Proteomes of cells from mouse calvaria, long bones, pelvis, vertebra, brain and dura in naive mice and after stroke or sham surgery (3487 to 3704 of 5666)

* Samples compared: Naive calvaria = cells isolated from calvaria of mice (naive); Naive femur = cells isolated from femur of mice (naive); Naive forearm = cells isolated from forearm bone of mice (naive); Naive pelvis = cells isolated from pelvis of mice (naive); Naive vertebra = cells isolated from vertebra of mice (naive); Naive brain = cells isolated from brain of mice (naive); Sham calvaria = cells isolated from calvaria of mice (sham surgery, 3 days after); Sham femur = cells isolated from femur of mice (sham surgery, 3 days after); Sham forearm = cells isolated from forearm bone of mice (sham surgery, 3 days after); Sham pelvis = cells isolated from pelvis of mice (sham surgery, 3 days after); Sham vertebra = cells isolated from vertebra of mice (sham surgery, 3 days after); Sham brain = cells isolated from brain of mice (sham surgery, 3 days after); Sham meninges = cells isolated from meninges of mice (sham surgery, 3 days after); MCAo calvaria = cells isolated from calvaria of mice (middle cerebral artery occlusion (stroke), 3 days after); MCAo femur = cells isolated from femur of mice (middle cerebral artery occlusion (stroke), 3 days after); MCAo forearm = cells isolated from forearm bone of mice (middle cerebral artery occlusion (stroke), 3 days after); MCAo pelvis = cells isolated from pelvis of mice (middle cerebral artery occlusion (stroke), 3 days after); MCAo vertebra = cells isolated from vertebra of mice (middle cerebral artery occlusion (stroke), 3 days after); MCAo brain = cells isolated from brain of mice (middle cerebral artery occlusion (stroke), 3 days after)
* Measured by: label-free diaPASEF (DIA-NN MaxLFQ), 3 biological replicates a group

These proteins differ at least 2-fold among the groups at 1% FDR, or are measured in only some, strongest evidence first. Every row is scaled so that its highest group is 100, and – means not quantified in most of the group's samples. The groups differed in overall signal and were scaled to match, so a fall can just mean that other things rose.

gene name,Naive calvaria,Naive femur,Naive forearm,Naive pelvis,Naive vertebra,Naive brain,Sham calvaria,Sham femur,Sham forearm,Sham pelvis,Sham vertebra,Sham brain,Sham meninges,MCAo calvaria,MCAo femur,MCAo forearm,MCAo pelvis,MCAo vertebra,MCAo brain
Pmf1,60,91,100,90,51,–,34,82,85,95,61,–,–,–,99,84,84,61,–
Trmt112,48,100,78,80,59,34,38,79,92,68,64,59,–,76,51,65,65,61,43
Sh3kbp1,58,85,76,85,65,38,45,100,94,94,60,58,–,65,65,76,70,54,77
Commd10,–,60,70,59,65,88,–,63,53,65,44,62,58,–,29,48,46,41,100
Brd9,–,100,95,98,73,–,–,97,84,82,64,23,–,–,52,62,95,91,58
Tomm20,–,24,32,17,30,64,74,26,41,43,59,45,56,17,100,18,27,20,79
Suclg2,64,62,54,58,90,41,62,59,49,64,70,47,100,57,53,58,55,61,49
Dpcd,–,96,57,71,58,81,–,79,36,44,26,88,–,43,–,65,69,55,100
Ube2f,–,28,29,28,37,66,–,34,40,39,39,91,–,–,46,37,38,34,100
Yipf4,68,100,63,68,63,24,–,98,71,69,65,26,–,–,69,55,66,64,–
Flt4,59,27,19,–,35,–,81,20,–,–,25,–,100,83,–,–,–,–,–
Mrpl41,–,45,30,44,48,37,–,48,37,38,39,72,–,–,47,29,29,40,100
Bag5,60,69,62,67,47,99,30,56,42,54,46,98,–,–,59,56,54,51,100
Cops2,56,49,60,50,52,100,68,47,58,52,51,61,42,56,51,51,52,48,93
Inpp5j,–,26,–,–,–,76,–,27,42,31,45,100,–,–,–,34,28,–,53
Pkp4,–,–,–,–,–,76,–,–,–,–,28,100,–,–,–,–,–,–,76
Lpcat1,85,71,83,99,94,71,48,81,68,100,65,44,–,47,32,79,90,70,36
Ptpn23,–,51,51,46,43,95,–,41,47,35,41,84,–,–,38,50,47,52,100
Vps53,–,31,38,36,30,100,–,30,30,33,29,76,–,–,75,39,65,46,84
Plcb4,–,–,12,–,35,99,–,–,–,21,40,87,–,–,100,28,50,21,95
Snrpd1,100,43,72,61,50,34,57,40,33,31,32,28,47,85,24,49,43,59,–
Bcl2l13,47,55,52,49,51,62,42,47,44,45,51,48,32,40,43,58,52,59,100
Rbpms2/Rbpms,–,32,38,33,–,–,–,19,21,20,–,–,–,–,100,12,28,–,–
Sec61a2,73,31,32,37,40,–,100,32,75,34,71,–,–,–,–,63,56,63,–
Ccdc171,67,100,94,83,71,21,–,38,46,20,39,–,79,–,77,63,33,47,57
Diablo,–,41,38,50,45,27,91,26,40,26,67,20,100,–,22,31,27,32,32
R3hdm2,–,–,–,–,30,67,–,–,27,–,100,59,–,–,–,–,–,55,71
Mrpl16,–,–,–,–,–,100,–,–,–,22,49,–,–,–,66,–,–,97,–
Slc15a4,100,64,73,56,77,–,–,57,27,57,36,–,–,–,–,39,52,53,–
Tmem38a,–,–,23,–,100,32,–,–,–,–,41,53,–,–,–,–,–,81,28
Dnlz,–,–,–,–,42,87,–,–,–,26,41,59,–,–,–,–,–,–,100
Donson,–,–,27,20,63,27,–,53,52,46,100,67,–,60,–,–,–,–,–
Ndrg1,24,41,36,42,41,38,33,35,47,40,54,44,100,29,34,38,34,45,56
Wdr77,90,93,96,88,84,100,70,77,82,94,72,72,28,55,64,76,83,74,76
Dnajb4,42,91,74,71,65,77,36,61,62,53,68,96,62,52,43,43,42,48,100
Hnrnpr,76,100,94,90,78,23,73,76,69,72,65,24,65,81,62,84,85,70,25
Aldob,57,–,19,–,–,–,89,–,20,30,12,–,100,32,17,12,15,24,–
Crlf2,37,69,80,87,100,–,–,60,54,76,55,–,–,–,40,25,38,24,–
Spcs3,99,55,62,67,72,36,100,80,67,75,83,30,91,65,30,65,60,69,69
Arf4,73,41,56,35,41,90,65,57,40,27,60,100,73,78,60,61,61,73,84
Clec16a,–,–,–,–,–,76,–,–,–,–,–,17,–,–,–,–,–,–,100
Nup107,75,60,67,61,56,35,62,54,53,51,46,36,100,58,89,57,71,58,29
Slc12a6,–,29,31,23,24,75,–,24,37,25,54,100,–,62,22,32,27,30,81
Faah,–,–,31,–,–,82,–,–,–,–,45,100,–,–,–,–,–,–,51
Sh2d3c,–,15,55,16,–,–,–,28,68,47,40,–,–,–,100,32,24,–,–
Nubpl,–,38,32,–,51,71,–,23,19,24,50,100,40,–,–,–,21,30,65
Dnpep,58,38,51,49,53,88,74,48,58,48,67,100,82,65,72,56,58,86,94
Iah1,55,71,82,76,60,38,59,98,80,94,77,45,88,66,100,77,82,72,52
Tcof1,60,68,56,70,45,–,71,86,100,80,75,29,62,59,82,79,82,77,39
Acss2,–,34,38,31,41,88,–,57,44,55,51,100,–,–,–,52,55,51,59
Srgap2,–,47,40,46,38,81,–,40,41,41,43,92,–,41,67,55,46,39,100
Asl,61,40,45,43,49,57,78,55,50,52,48,46,100,76,38,50,52,60,40
Map4k3,–,–,–,–,–,21,–,–,–,–,–,25,–,–,–,100,48,79,14
Trappc4,51,37,50,34,35,100,–,45,36,38,35,82,–,63,66,37,40,38,71
Calcoco1,–,47,60,44,36,79,–,42,45,33,–,91,–,–,48,46,–,30,100
Micu1,38,33,39,39,63,100,–,31,37,40,51,62,–,–,–,40,54,73,60
Hdac11,–,–,–,–,–,100,–,–,–,–,–,42,–,–,–,–,–,–,13
Ap5z1,–,16,18,25,34,24,–,25,25,22,53,69,–,–,100,–,34,36,22
Myo1a/Myo1b,–,–,–,–,–,100,–,–,–,–,–,22,–,–,–,–,–,–,27
Ssu72,33,50,37,35,28,–,63,61,75,67,63,–,–,37,100,57,45,43,30
Snx12,34,36,38,35,31,62,46,46,45,47,40,89,30,33,72,36,31,31,100
Mapk15,–,–,–,–,–,–,66,50,45,44,–,97,43,53,23,42,55,64,100
Prxl2a,39,27,28,26,32,73,39,32,21,27,28,100,70,44,39,29,33,43,77
Ecpas,93,81,95,87,83,64,78,100,91,90,77,58,–,78,88,96,99,88,45
Srp68,83,83,87,84,67,31,47,95,68,66,70,54,43,85,66,100,89,72,25
Txnrd2,64,43,51,45,62,67,100,29,41,35,58,65,–,55,84,44,44,61,57
Clic4,69,61,64,59,59,35,63,58,57,54,59,56,100,74,69,66,59,58,50
Snx19,–,–,–,–,–,100,–,–,–,–,–,–,–,–,–,–,20,–,45
Fnbp1,56,100,90,100,74,51,49,96,92,95,81,65,–,73,60,98,80,79,79
U2surp,88,71,74,79,68,51,93,65,68,69,63,31,73,82,100,97,95,80,44
Acp5,75,44,45,56,75,–,81,40,57,61,100,–,35,76,48,55,53,85,–
Zcchc8,71,85,70,78,59,–,48,100,95,95,73,–,–,86,77,84,72,53,–
Cct8,84,77,85,79,66,72,80,88,77,67,72,56,37,86,58,99,100,75,57
Btf3,36,100,96,79,69,–,31,84,47,45,62,–,–,39,55,71,69,40,–
Sdc2,–,–,–,–,–,24,–,–,–,–,–,100,22,–,–,–,–,–,48
Cops6,49,39,46,40,37,100,43,32,34,32,36,39,36,48,38,30,38,34,69
Eif4b,31,82,63,69,48,32,54,100,95,76,65,59,26,52,83,73,52,33,77
Cep170,–,37,34,32,30,59,–,35,43,36,38,89,64,65,46,28,26,30,100
Fadd,80,100,97,92,77,–,34,84,73,84,66,–,–,84,71,95,92,69,–
Tbcel,57,57,57,52,43,31,100,54,49,50,41,54,–,52,53,45,52,40,33
Lima1,–,58,46,46,47,–,–,34,39,33,29,–,100,–,40,33,38,26,34
1810024B03Rik,61,67,67,61,67,39,45,100,56,57,45,29,–,74,70,91,82,62,–
Cwc27,40,100,66,75,62,–,59,77,79,67,53,32,–,58,–,55,56,38,–
Uhrf1,62,100,82,89,57,–,40,99,99,90,78,–,–,47,70,69,77,48,–
Arpc3,56,73,79,68,65,64,100,67,85,85,78,53,31,56,87,74,85,68,66
Wdr81,63,64,55,53,50,51,–,56,59,56,33,79,–,–,100,35,53,39,33
Arg1,–,–,15,13,21,–,47,–,–,–,–,–,57,100,–,–,–,22,13
Rab7a,49,45,48,49,53,75,42,55,44,57,52,70,44,55,32,68,56,56,100
Naaa,69,100,89,85,76,45,51,80,66,83,67,48,57,84,93,86,87,80,47
Pnkp,68,84,86,84,74,–,79,100,90,87,75,–,–,71,65,92,76,66,–
Ppp1r1b,–,–,–,–,–,33,–,–,–,–,–,75,–,–,–,–,–,–,100
Spp1,70,18,26,23,54,–,75,15,31,20,40,–,49,100,–,32,26,92,33
Gria4,–,–,–,–,–,36,–,–,–,–,–,31,–,–,–,36,30,100,27
Stxbp6,–,–,–,–,29,100,–,–,–,–,24,70,–,–,–,–,–,30,85
Nxf1,100,76,81,69,60,55,57,64,73,57,59,28,43,71,76,64,69,65,31
Ribc2,38,77,73,72,100,98,44,–,–,–,53,–,–,–,46,34,37,37,63
Kif3a,77,40,–,42,75,89,–,35,25,49,26,80,–,–,50,53,46,–,100
Nhlrc2,64,81,85,72,68,51,52,72,74,66,64,32,56,56,100,68,63,66,45
Eppk1,44,48,59,55,69,100,34,37,55,54,56,34,39,37,66,51,62,69,76
Psma3,96,68,81,73,70,71,96,76,68,68,77,48,46,100,86,88,95,86,71
Nxt1,–,51,77,67,61,–,–,75,78,76,73,–,–,–,64,98,100,86,26
Pafah2,–,–,37,–,–,–,–,20,33,21,32,–,–,–,100,21,47,31,–
Enpep,33,–,30,–,11,–,–,–,64,92,22,–,40,–,100,77,–,–,–
Ppp6r3,70,100,93,82,73,53,66,92,97,90,84,55,37,51,86,87,89,66,62
Kcmf1,31,60,71,54,38,73,–,45,33,26,31,85,–,–,75,52,34,35,100
Mrpl54,–,51,34,42,36,28,–,72,39,44,55,100,–,–,35,61,46,51,73
Rbm14,91,100,79,90,70,29,76,79,69,70,55,29,47,79,57,64,61,74,52
Utp4,–,46,58,42,41,–,–,37,44,38,30,–,–,–,100,50,55,33,–
Dnajb11,49,60,60,56,59,39,78,96,92,79,100,78,61,74,76,70,67,64,51
Znf131,100,12,43,23,–,–,–,–,30,24,–,–,–,–,–,29,51,–,–
Ralgapb,42,29,30,–,–,100,–,22,18,20,19,63,–,–,39,35,41,–,50
Rbm8a,50,95,92,84,70,22,53,80,66,70,66,39,49,74,30,97,100,69,48
Tars2,–,37,31,36,46,47,100,27,37,35,39,43,–,37,40,38,40,44,37
Babam1,59,53,48,43,52,51,33,69,80,73,62,93,–,–,74,76,67,59,100
Fbxl20,–,–,41,–,49,100,–,29,33,–,36,83,–,–,–,–,–,–,42
Csf1,66,47,38,36,42,–,100,33,40,38,39,–,–,–,–,30,28,33,–
Rbm10,44,100,70,79,54,–,56,88,83,59,52,–,36,53,54,67,53,41,–
Tpm4,47,95,95,67,58,26,53,96,100,65,57,38,63,69,36,80,58,42,56
Fhl3,–,35,38,37,90,–,61,46,53,46,100,–,–,–,44,44,34,77,–
Sh3glb1,44,69,62,68,47,75,45,44,49,43,37,68,31,48,57,52,41,40,100
Atcay,–,52,28,–,32,39,–,48,–,–,–,100,–,–,–,33,20,27,49
Dffa,82,86,66,77,75,–,–,80,58,66,50,37,–,100,85,89,77,82,31
Fkbp2,44,43,48,45,54,61,44,63,57,62,68,88,47,51,26,62,65,57,100
Shank2,–,–,–,–,–,54,–,–,–,–,21,86,–,–,–,36,–,–,100
Dbr1,35,29,28,28,29,–,100,47,41,27,36,–,–,39,47,41,32,27,–
Niban2,65,71,69,62,78,63,50,49,56,56,48,24,100,55,70,56,65,67,47
Prkag3,–,–,–,–,–,62,–,–,–,–,–,–,–,–,–,100,–,–,16
Nfic/Nfix/Nfib/…,31,–,–,–,17,19,–,21,–,–,–,–,100,–,–,22,–,–,12
Mtmr4,100,69,67,61,62,31,50,59,45,60,47,–,–,67,–,53,76,60,–
Agfg2,50,83,69,76,60,71,35,70,77,67,57,67,–,33,100,67,70,54,97
Aamdc,–,32,39,36,44,71,66,30,36,33,38,89,–,–,99,34,42,54,100
Clec10a,34,47,37,40,41,–,29,40,34,33,30,–,100,–,36,34,34,27,–
Wdr45b,–,–,42,47,–,100,–,–,19,–,–,28,–,–,–,–,–,–,33
Fuca2,–,84,70,61,81,26,–,50,52,100,77,–,–,–,86,44,90,78,–
Parg,95,81,94,77,64,24,41,71,76,78,52,–,–,70,100,82,82,66,30
Cog5,100,56,53,46,41,–,46,43,47,50,39,–,–,–,66,47,63,36,–
Jsrp1,–,–,–,–,56,–,–,–,40,37,100,–,–,–,–,–,–,83,–
Eid2,–,–,–,–,–,40,–,–,–,–,–,99,–,–,–,–,–,–,100
Tmem9b,–,38,–,46,38,51,–,34,40,47,40,55,–,–,–,30,25,43,100
Slc14a1,100,97,77,78,76,41,64,69,66,73,68,64,–,78,82,66,55,64,35
Mrps23,56,68,61,72,100,86,36,41,47,58,66,55,61,52,44,50,56,61,79
Sun1,35,49,45,46,61,53,–,39,51,50,53,50,100,–,61,40,39,68,38
Rilpl1,–,–,–,–,12,33,–,–,–,–,15,22,–,–,–,–,–,–,100
Gadd45gip1,26,66,47,59,68,45,–,51,50,54,53,94,–,–,41,47,34,43,100
Tnc,84,39,38,31,47,48,97,37,25,35,28,56,100,84,–,40,48,48,50
Lrrc7,100,30,30,–,42,34,–,–,–,–,–,37,66,–,–,–,–,–,40
Nadk,62,58,59,62,53,–,66,100,79,58,62,–,–,65,87,61,72,60,–
Lig1,71,96,85,92,72,–,48,98,100,90,78,–,–,45,71,89,77,58,–
Rnf170,–,–,–,–,40,94,–,24,36,–,–,100,–,–,–,53,79,37,49
Clpb,–,44,55,68,52,77,–,25,33,34,43,58,100,–,–,32,38,44,91
Pitpnc1,42,44,44,47,46,100,–,32,41,34,43,90,–,–,40,36,44,46,71
Atad2b,60,87,79,75,64,–,29,83,82,100,57,–,–,–,75,60,63,45,–
Ckap5,62,63,63,61,58,100,50,66,60,65,53,89,19,56,65,69,64,55,85
Akap9,36,69,56,69,93,93,25,89,62,68,91,91,100,65,61,71,87,66,93
Cers1,–,–,–,–,–,39,–,–,–,–,–,100,–,–,–,–,–,–,19
Mbd2,53,95,82,89,75,–,49,77,74,100,59,–,–,29,77,72,61,52,–
Rmnd1,19,–,–,–,30,25,–,–,–,–,23,100,–,–,–,–,–,29,11
Cnnm4,100,23,32,34,40,22,–,32,–,23,23,–,–,–,99,–,56,–,–
Hibch,59,50,46,49,100,74,38,38,38,50,83,58,63,57,50,57,57,87,75
Wnk1,67,100,78,93,82,54,64,93,92,77,75,47,37,58,68,81,65,55,60
Ppp6c,94,45,54,56,52,56,87,30,35,32,37,28,31,63,100,25,36,38,35
Grpel1,46,63,55,62,81,69,71,63,65,81,90,87,65,57,43,65,65,57,100
Sntb1,41,88,100,75,96,73,–,35,40,33,61,70,–,–,–,49,28,73,–
Trdn,–,–,–,–,58,–,–,–,35,29,100,–,–,–,–,30,–,81,–
Mcm6,43,46,46,43,35,100,48,45,46,38,37,43,–,41,30,51,41,34,59
Mrpl38,21,26,32,36,51,31,13,23,29,31,35,28,–,18,100,29,43,51,58
Ddx19a,54,66,61,62,54,41,100,66,61,47,50,54,–,59,65,64,61,47,35
Smap2,67,86,80,84,75,93,44,96,59,84,55,100,45,64,40,74,70,60,100
Nxn,74,46,78,63,53,–,70,89,73,77,60,33,68,100,55,89,88,81,45
Dtna,–,–,–,–,–,48,–,–,–,–,37,100,–,–,–,–,–,34,87
Chmp1a,37,51,39,44,36,56,41,39,38,40,41,65,–,49,28,55,43,45,100
Coq3,–,–,38,47,100,66,–,36,39,47,90,62,–,–,–,39,45,81,55
Kctd12,56,52,56,54,51,39,45,52,41,42,43,32,100,57,25,47,51,45,48
Fkbp8,34,37,41,41,46,71,65,43,51,49,67,62,100,51,43,51,50,52,55
Cbx1,65,100,79,84,67,–,78,52,76,60,71,22,54,67,44,69,54,44,33
Ptk2b,42,54,51,56,44,84,38,62,52,52,42,100,–,60,58,54,52,44,98
Acp2,22,39,33,34,35,20,34,32,32,40,33,24,46,23,100,25,30,31,29
Snrk,100,–,65,48,63,49,–,46,66,59,58,31,–,–,–,–,55,40,32
Naa50,100,68,82,81,61,38,78,64,72,63,68,36,–,99,97,84,87,74,35
Mgl2,–,40,38,39,40,–,–,52,44,39,42,–,100,–,52,46,51,39,–
Ranbp2,82,96,98,94,71,43,69,90,93,88,78,41,69,81,89,100,88,76,28
Dna2,–,38,39,35,39,–,–,35,27,36,24,–,–,–,100,42,48,53,–
Mtss1,–,73,66,52,42,–,–,35,30,32,–,–,–,–,–,62,100,–,–
Abce1,100,72,76,74,74,62,94,77,79,65,63,47,44,79,99,78,77,77,45
Arfgap1,35,61,54,60,44,73,25,36,42,37,31,100,–,43,24,35,31,–,50
Nup35,40,49,41,34,19,21,54,100,79,62,60,45,62,44,39,39,47,32,42
Dnajc13,86,69,72,69,73,68,72,73,77,75,78,41,92,100,94,79,92,84,38
Cep295,–,–,–,–,44,79,–,–,–,–,31,75,–,–,–,–,–,–,100
Cox20,47,31,45,47,90,78,–,53,51,51,100,47,–,–,–,17,45,66,57
Plcg1,19,63,32,50,34,38,–,37,28,26,32,100,–,48,27,42,32,–,56
Ric1,15,19,23,15,20,22,–,22,20,21,20,13,–,14,100,13,24,22,21
Chd4,87,69,85,80,72,29,100,79,85,75,72,35,93,74,84,79,87,75,47
Fgr,92,80,81,86,84,–,78,92,69,78,81,23,–,87,50,100,86,77,–
Plcl1,–,–,–,–,–,100,–,–,–,–,27,77,–,–,–,–,–,–,79
Sec22b,62,40,45,40,57,67,47,48,53,51,66,93,100,75,60,58,50,55,60
Tlr6,79,82,80,79,98,37,81,50,55,57,75,34,100,71,52,90,60,61,38
Stab1,–,34,–,–,23,–,–,–,–,–,28,–,100,–,–,–,–,–,–
Psmd11,78,94,93,85,73,69,70,72,70,67,68,54,41,78,47,100,88,76,80
Thoc2,100,68,76,75,62,34,67,63,66,61,63,31,100,63,78,65,76,79,38
Pds5a,100,80,85,87,74,74,59,93,87,82,71,–,73,80,55,90,94,81,20
Dcaf7,48,30,41,53,35,77,100,32,37,61,52,78,–,–,54,43,55,43,67
Ift22,–,35,–,–,–,65,–,37,25,18,34,61,–,–,–,23,–,–,100
Dhrs4,64,54,54,57,100,66,62,44,43,61,81,34,84,52,60,54,59,97,43
Kcnj10,–,–,–,–,–,98,–,–,–,–,29,100,–,–,–,–,–,–,100
Copg2,100,69,72,66,60,47,77,64,63,55,50,47,–,71,64,66,71,57,35
Ppa1,48,51,56,53,51,89,42,63,71,64,66,87,53,54,44,58,68,63,100
Plekha2,100,54,70,62,47,40,37,41,51,47,29,31,–,–,–,42,52,72,27
Prdx4,98,83,93,78,100,44,83,55,70,66,84,49,89,74,67,59,60,64,55
Q8VE95,–,22,27,28,38,–,–,19,21,28,42,52,100,–,26,27,34,37,32
Snw1,87,92,81,94,72,23,50,86,77,75,55,58,72,48,100,67,69,66,52
Ltb4r,64,55,48,57,46,17,85,41,16,34,25,–,–,100,38,75,36,73,21
Glrx2,–,–,–,–,84,97,–,21,–,38,54,51,–,–,–,–,–,–,100
2310061I04Rik,–,–,–,–,40,100,–,–,–,–,27,60,–,–,–,–,–,31,56
Dgkb,–,–,–,–,–,37,–,–,–,–,–,24,100,–,–,–,–,–,22
Dab2ip,–,39,41,33,36,95,–,57,42,40,39,81,–,–,–,68,59,34,100
Phf2,83,85,76,74,83,–,–,91,83,100,52,60,–,–,15,62,68,47,–
Pcbd2,65,81,86,82,100,37,51,65,56,65,65,37,68,43,55,65,61,64,54
Dpp3,79,77,83,78,67,53,69,73,70,62,61,56,39,100,70,92,91,75,47